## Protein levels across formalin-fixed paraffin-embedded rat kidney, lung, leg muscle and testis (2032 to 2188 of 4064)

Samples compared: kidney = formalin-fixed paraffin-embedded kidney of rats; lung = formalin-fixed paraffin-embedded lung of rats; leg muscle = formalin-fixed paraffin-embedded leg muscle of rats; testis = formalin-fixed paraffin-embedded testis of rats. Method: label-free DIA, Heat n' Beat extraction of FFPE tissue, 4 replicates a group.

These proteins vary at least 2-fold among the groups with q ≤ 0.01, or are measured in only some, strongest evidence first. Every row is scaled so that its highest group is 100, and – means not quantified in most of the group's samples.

Nudt3 Diphosphoinositol polyphosphate phosphohydrolase 1; kidney = 28, lung = 41, leg muscle = 52, testis = 100
Hint1 Adenosine 5'-monophosphoramidase HINT1; kidney = 71, lung = 36, leg muscle = 49, testis = 100
Rgl2; kidney = 20, lung = 100, leg muscle = 78, testis = 19
Eif2s3y Eukaryotic translation initiation factor 2 subunit 3, Y-linked; kidney = 30, lung = 32, leg muscle = 35, testis = 100
Fbxo21 F-box protein 21; kidney = 41, lung = 23, leg muscle = –, testis = 100
Pelo Protein pelota homolog; kidney = 38, lung = 32, leg muscle = 26, testis = 100
Stxbp2 Syntaxin binding protein 2; kidney = 100, lung = 68, leg muscle = 43, testis = 35
Klc2 Kinesin light chain; kidney = 37, lung = 44, leg muscle = 41, testis = 100
C5 Complement C5; kidney = 39, lung = 100, leg muscle = –, testis = 19
Ahcyl2 Adenosylhomocysteinase-like 2; kidney = 100, lung = 20, leg muscle = 30, testis = 37
Mtx2 Metaxin 2; kidney = 100, lung = 32, leg muscle = 55, testis = 86
Aars2 Alanine--tRNA ligase, mitochondrial; kidney = 83, lung = 25, leg muscle = 100, testis = 54
Map6 Microtubule-associated protein 6; kidney = 18, lung = 100, leg muscle = –, testis = 16
Fabp5 Fatty acid-binding protein 5; kidney = 65, lung = 100, leg muscle = 34, testis = 100
Acox3 Acyl-coenzyme A oxidase; kidney = 100, lung = 40, leg muscle = –, testis = 20
Acly ATP-citrate synthase; kidney = 31, lung = 100, leg muscle = 47, testis = 49
Stk39 STE20/SPS1-related proline-alanine-rich protein kinase; kidney = 35, lung = 25, leg muscle = –, testis = 100
Dusp23 Dual specificity protein phosphatase 23; kidney = 33, lung = 28, leg muscle = 100, testis = 17
Usp7 Ubiquitin carboxyl-terminal hydrolase 7; kidney = 28, lung = 28, leg muscle = 29, testis = 100
Sun2 Sad1 and UNC84 domain containing 2; kidney = 40, lung = 100, leg muscle = 86, testis = 37
Rbm17 Splicing factor 45; kidney = 28, lung = 33, leg muscle = 34, testis = 100
Sec23ip SEC23-interacting protein; kidney = 37, lung = 43, leg muscle = 29, testis = 100
Dazl Deleted in azoospermia-like; kidney = 14, lung = –, leg muscle = –, testis = 100
Coasy Bifunctional coenzyme A synthase; kidney = 100, lung = 33, leg muscle = 33, testis = 45
Pgam1 Phosphoglycerate mutase 1; kidney = 100, lung = 34, leg muscle = 37, testis = 59
Hpgd 15-hydroxyprostaglandin dehydrogenase [NAD(+)]; kidney = 57, lung = 100, leg muscle = –, testis = 26
Mrps30 Mitochondrial ribosomal protein S30; kidney = 100, lung = 22, leg muscle = 55, testis = 57
Dnajc7 DnaJ homolog subfamily C member 7; kidney = 34, lung = 28, leg muscle = 35, testis = 100
Asf1a Anti-silencing function 1A histone chaperone; kidney = 31, lung = 53, leg muscle = 32, testis = 100
Mrpl37 Large ribosomal subunit protein mL37; kidney = 100, lung = 28, leg muscle = 88, testis = 55
Ankfy1 Ankyrin repeat and FYVE domain containing 1; kidney = 100, lung = 90, leg muscle = 32, testis = 36
Hspa1l Heat shock 70 kDa protein 1-like; kidney = 44, lung = 22, leg muscle = 47, testis = 100
Vamp7 Vesicle-associated membrane protein 7; kidney = 100, lung = 69, leg muscle = –, testis = 27
Spast Spastin; kidney = 29, lung = 49, leg muscle = 100, testis = 40
Cltc Clathrin heavy chain; kidney = 100, lung = 76, leg muscle = 32, testis = 47
Psmb9 Proteasome subunit beta; kidney = 42, lung = 100, leg muscle = 56, testis = 33
Emc8 ER membrane protein complex subunit 8; kidney = 66, lung = 40, leg muscle = 100, testis = 36
Fam169a Family with sequence similarity 169, member A; kidney = 20, lung = –, leg muscle = –, testis = 100
Gykl1 glycerol kinase; kidney = 98, lung = 15, leg muscle = 41, testis = 100
Usp2 Ubiquitin carboxyl-terminal hydrolase 2; kidney = 19, lung = –, leg muscle = 100, testis = 60
Wbp2 WW domain binding protein 2; kidney = 60, lung = 79, leg muscle = 33, testis = 100
Pgk2 Phosphoglycerate kinase; kidney = 25, lung = –, leg muscle = 100, testis = 65
Gtf2e1 General transcription factor IIE subunit 1; kidney = 17, lung = 19, leg muscle = –, testis = 100
Tnc Tenascin; kidney = 100, lung = 99, leg muscle = 35, testis = 11
Mrpl45 Large ribosomal subunit protein mL45; kidney = 100, lung = 34, leg muscle = 77, testis = 52
Ttc27 Tetratricopeptide repeat protein 27; kidney = 22, lung = –, leg muscle = –, testis = 100
Uba2 SUMO-activating enzyme subunit 2; kidney = 36, lung = 49, leg muscle = 39, testis = 100
Clpp ATP-dependent Clp protease proteolytic subunit; kidney = 100, lung = 33, leg muscle = 58, testis = 53
Isca2 Iron-sulfur cluster assembly 2; kidney = 100, lung = 25, leg muscle = 56, testis = 33
Myo5c Myosin VC; kidney = 36, lung = 100, leg muscle = –, testis = 20
Map1lc3b Microtubule-associated protein 1 light chain 3 beta; kidney = 32, lung = 61, leg muscle = 42, testis = 100
Magi3 Membrane-associated guanylate kinase, WW and PDZ domain-containing protein 3; kidney = 24, lung = 100, leg muscle = –, testis = 17
Bzw2 eIF5-mimic protein 1; kidney = 25, lung = 41, leg muscle = 100, testis = 35
Rbm27 RNA binding motif protein 27; kidney = 24, lung = 23, leg muscle = –, testis = 100
Msrb1 Methionine-R-sulfoxide reductase B1; kidney = 100, lung = 21, leg muscle = –, testis = –
Mlec Malectin; kidney = 88, lung = 39, leg muscle = 75, testis = 100
Rnaset2-ps1; kidney = 100, lung = –, leg muscle = –, testis = 25
Tha1 Threonine aldolase 1; kidney = 100, lung = 18, leg muscle = –, testis = –
Ift172 Intraflagellar transport 172; kidney = 5, lung = 13, leg muscle = –, testis = 100
Ptbp1 Polypyrimidine tract-binding protein 1; kidney = 87, lung = 100, leg muscle = 24, testis = 87
Mrpl23 Large ribosomal subunit protein uL23m; kidney = 100, lung = 25, leg muscle = 55, testis = 48
ifitm3 Interferon-induced transmembrane protein 3; kidney = 47, lung = 100, leg muscle = 60, testis = 27
Fam114a1 Family with sequence similarity 114, member A1; kidney = 32, lung = 100, leg muscle = 83, testis = 29
Ergic1 Endoplasmic reticulum-Golgi intermediate compartment protein; kidney = 36, lung = 100, leg muscle = –, testis = 26
Eif2b5 Translation initiation factor eIF2B subunit epsilon; kidney = 51, lung = 36, leg muscle = 59, testis = 100
Hacd3 Very-long-chain (3R)-3-hydroxyacyl-CoA dehydratase; kidney = 30, lung = 51, leg muscle = –, testis = 100
Eps8 Epidermal growth factor receptor kinase substrate 8; kidney = 71, lung = 27, leg muscle = 100, testis = 29
Ppig Peptidyl-prolyl cis-trans isomerase G; kidney = 34, lung = 63, leg muscle = –, testis = 100
Kras GTPase KRas; kidney = 64, lung = 100, leg muscle = 47, testis = 29
Dnah8 Dynein, axonemal, heavy chain 8; kidney = 76, lung = –, leg muscle = 30, testis = 100
Mindy3 Ubiquitin carboxyl-terminal hydrolase MINDY; kidney = 43, lung = 23, leg muscle = –, testis = 100
Ints11 Integrator complex subunit 11; kidney = 30, lung = 32, leg muscle = –, testis = 100
Clasp1 Cytoplasmic linker associated protein 1; kidney = 22, lung = 48, leg muscle = 100, testis = 76
Cyrib CYFIP related Rac1 interactor B; kidney = 33, lung = 56, leg muscle = 91, testis = 100
Uqcrb Cytochrome b-c1 complex subunit 7; kidney = 100, lung = 25, leg muscle = 99, testis = 32
Rhoc Ras homolog gene family, member C; kidney = 100, lung = 95, leg muscle = 29, testis = 47
Rab8b Ras-related protein Rab-8B; kidney = 45, lung = 100, leg muscle = 22, testis = 42
Rai14 Ankycorbin; kidney = 35, lung = 100, leg muscle = –, testis = 35
Rhot1 Mitochondrial Rho GTPase; kidney = 100, lung = 47, leg muscle = 37, testis = 68
Prrc2a Protein PRRC2A; kidney = 32, lung = 42, leg muscle = 49, testis = 100
Arhgap18 Rho GTPase-activating protein 18; kidney = 100, lung = 68, leg muscle = –, testis = 35
Ythdc2 3'-5' RNA helicase YTHDC2; kidney = 18, lung = 29, leg muscle = –, testis = 100
Chtopl1 Chromatin target of PRMT1-like 1; kidney = 26, lung = 36, leg muscle = 23, testis = 100
Ddi2 DNA damage inducible 1 homolog 2; kidney = 100, lung = 72, leg muscle = 39, testis = 39
Zc3h14 Zinc finger CCCH domain-containing protein 14; kidney = 23, lung = 41, leg muscle = –, testis = 100
Eif6 Eukaryotic translation initiation factor 6; kidney = 69, lung = 52, leg muscle = 34, testis = 100
Nudt19 Acyl-coenzyme A diphosphatase NUDT19; kidney = 100, lung = 26, leg muscle = –, testis = 38
Phykpl 5-phosphohydroxy-L-lysine phospho-lyase; kidney = 100, lung = 26, leg muscle = –, testis = 57
Mrpl11 Large ribosomal subunit protein uL11m; kidney = 100, lung = 30, leg muscle = 76, testis = 50
Rbbp4; kidney = 32, lung = 49, leg muscle = 30, testis = 100
Stam Signal transducing adaptor molecule; kidney = 94, lung = 100, leg muscle = 32, testis = 46
Mrpl14 Large ribosomal subunit protein uL14m; kidney = 100, lung = 21, leg muscle = 65, testis = 49
Psmb8 Proteasome subunit beta type-8; kidney = 27, lung = 100, leg muscle = 45, testis = 30
Ap3s2 Adaptor related protein complex 3 subunit sigma 2; kidney = 100, lung = 42, leg muscle = –, testis = 24
Mettl26 Methyltransferase-like 26; kidney = 100, lung = 33, leg muscle = –, testis = 39
Plcb3 1-phosphatidylinositol 4,5-bisphosphate phosphodiesterase; kidney = 48, lung = 100, leg muscle = –, testis = 32
AC139642.2 Uncharacterized protein; kidney = 32, lung = 100, leg muscle = 60, testis = 53
Dcun1d5 DCN1-like protein 5; kidney = 23, lung = 23, leg muscle = –, testis = 100
Dnal1 Dynein axonemal light chain 1; kidney = –, lung = 18, leg muscle = –, testis = 100
Shank3 SH3 and multiple ankyrin repeat domains 3; kidney = 28, lung = 100, leg muscle = –, testis = –
Zpr1 Zinc finger protein ZPR1; kidney = 30, lung = 45, leg muscle = –, testis = 100
Islr Immunoglobulin superfamily containing leucine-rich repeat protein; kidney = 89, lung = 100, leg muscle = –, testis = 19
Pdpr Pyruvate dehydrogenase phosphatase regulatory subunit, mitochondrial; kidney = 31, lung = 31, leg muscle = 100, testis = 63
Sh3bgrl2 SH3 domain-binding glutamic acid-rich-like protein; kidney = 100, lung = 25, leg muscle = –, testis = 39
Arhgef10 Rho guanine nucleotide exchange factor 10; kidney = 23, lung = 100, leg muscle = –, testis = 67
Akt2 non-specific serine/threonine protein kinase; kidney = 25, lung = 46, leg muscle = 97, testis = 100
Armc10 Armadillo repeat-containing protein 10; kidney = 87, lung = 90, leg muscle = 30, testis = 100
Cfap410; kidney = –, lung = 22, leg muscle = 74, testis = 100
Ddah2 Putative hydrolase DDAH2; kidney = 57, lung = 100, leg muscle = 42, testis = 41
Plekhf2 Pleckstrin homology domain-containing family F member 2; kidney = 100, lung = 77, leg muscle = 27, testis = 23
Dnaja2 DnaJ homolog subfamily A member 2; kidney = 46, lung = 40, leg muscle = 56, testis = 100
Rps6ka4 Ribosomal protein S6 kinase; kidney = 50, lung = 100, leg muscle = 65, testis = 29
Eps8l1 Epidermal growth factor receptor kinase substrate 8-like protein 1; kidney = 24, lung = 100, leg muscle = –, testis = –
Atpaf2 ATP synthase mitochondrial F1 complex assembly factor 2; kidney = 100, lung = 19, leg muscle = 25, testis = 94
Tacc2 Transforming, acidic coiled-coil containing protein 2; kidney = 34, lung = 40, leg muscle = 100, testis = 21
Tnik non-specific serine/threonine protein kinase; kidney = 27, lung = 100, leg muscle = –, testis = 71
Mrps35 Mitochondrial ribosomal protein S35; kidney = 100, lung = 25, leg muscle = 50, testis = 47
Dhx36 ATP-dependent DNA/RNA helicase DHX36; kidney = 41, lung = 38, leg muscle = 29, testis = 100
Comtd1 Catechol-O-methyltransferase domain containing 1; kidney = 100, lung = 28, leg muscle = 48, testis = 29
Rfc3 Replication factor C subunit 3; kidney = 22, lung = 41, leg muscle = –, testis = 100
Actg1 Actin, cytoplasmic 2; kidney = 100, lung = 89, leg muscle = 23, testis = 53
Naxe NAD(P)H-hydrate epimerase; kidney = 59, lung = 41, leg muscle = 38, testis = 100
Gnai2 Guanine nucleotide-binding protein G(i) subunit alpha-2; kidney = 45, lung = 100, leg muscle = 31, testis = 30
Amdhd2 N-acetylglucosamine-6-phosphate deacetylase; kidney = 100, lung = 26, leg muscle = 32, testis = 30
Rab12 Ras-related protein Rab-12; kidney = 39, lung = 100, leg muscle = 92, testis = 86
Septin10 Septin-10; kidney = 27, lung = 76, leg muscle = 47, testis = 100
Mrpl19 Large ribosomal subunit protein bL19m; kidney = 100, lung = 35, leg muscle = 86, testis = 59
Capzb F-actin-capping protein subunit beta; kidney = 41, lung = 57, leg muscle = 100, testis = 45
Pdia6 Protein disulfide-isomerase A6; kidney = 49, lung = 74, leg muscle = 40, testis = 100
Hgs Hepatocyte growth factor-regulated tyrosine kinase substrate; kidney = 81, lung = 100, leg muscle = 36, testis = 62
Dnajb11 DnaJ homolog subfamily B member 11; kidney = 47, lung = 37, leg muscle = 41, testis = 100
Otub1 Ubiquitin thioesterase OTUB1; kidney = 52, lung = 45, leg muscle = 38, testis = 100
Add3 Gamma-adducin; kidney = 100, lung = 80, leg muscle = 33, testis = 35
Igfals Insulin-like growth factor-binding protein complex acid labile subunit; kidney = 24, lung = 100, leg muscle = 27, testis = 16
Pgam5 Serine/threonine-protein phosphatase PGAM5, mitochondrial; kidney = 100, lung = 36, leg muscle = 53, testis = 89
Kif11 Kinesin-like protein KIF11; kidney = –, lung = –, leg muscle = 100, testis = 24
Tgap1 GTPase activating protein testicular GAP1; kidney = –, lung = –, leg muscle = 100, testis = 23
Zfpl1 Zinc finger protein-like 1; kidney = 38, lung = 33, leg muscle = –, testis = 100
Ccndbp1 Cyclin-D1-binding protein 1; kidney = 20, lung = –, leg muscle = –, testis = 100
Stub1 E3 ubiquitin-protein ligase CHIP; kidney = 25, lung = 31, leg muscle = 100, testis = 47
Pxn Paxillin; kidney = 78, lung = 100, leg muscle = 42, testis = 54
Ap2m1 AP-2 complex subunit mu; kidney = 100, lung = 88, leg muscle = 36, testis = 56
Pdzk1 Na(+)/H(+) exchange regulatory cofactor NHE-RF3; kidney = 100, lung = –, leg muscle = –, testis = 9
Map2k6 mitogen-activated protein kinase kinase; kidney = –, lung = 20, leg muscle = 100, testis = –
Hip1 Huntingtin-interacting protein 1; kidney = 42, lung = 100, leg muscle = 27, testis = 72
Adpgk ADP-dependent glucokinase; kidney = 75, lung = 100, leg muscle = –, testis = 35
Nedd4 E3 ubiquitin-protein ligase; kidney = 57, lung = 100, leg muscle = 80, testis = 40
Snrnp70 U1 small nuclear ribonucleoprotein 70 kDa; kidney = 48, lung = 48, leg muscle = 28, testis = 100
Gng12 Guanine nucleotide-binding protein subunit gamma; kidney = 100, lung = 94, leg muscle = 38, testis = 45
Ddb1 Damage-specific DNA binding protein 1; kidney = 50, lung = 43, leg muscle = 67, testis = 100
Hnrnph1 Heterogeneous nuclear ribonucleoprotein H2; kidney = 43, lung = 60, leg muscle = 36, testis = 100
Ift70a2 Intraflagellar transport protein 70A2; kidney = 17, lung = 11, leg muscle = –, testis = 100
Nars2 asparagine--tRNA ligase; kidney = 100, lung = –, leg muscle = –, testis = 21
Uqcc2 Ubiquinol-cytochrome-c reductase complex assembly factor 2; kidney = 67, lung = 28, leg muscle = 100, testis = 59
Emc7 Endoplasmic reticulum membrane protein complex subunit 7; kidney = 77, lung = 33, leg muscle = 100, testis = 31
Rab6b Ras-related protein Rab-6B; kidney = 75, lung = 100, leg muscle = 38, testis = 84
Cse1l Exportin-2; kidney = 40, lung = 48, leg muscle = 55, testis = 100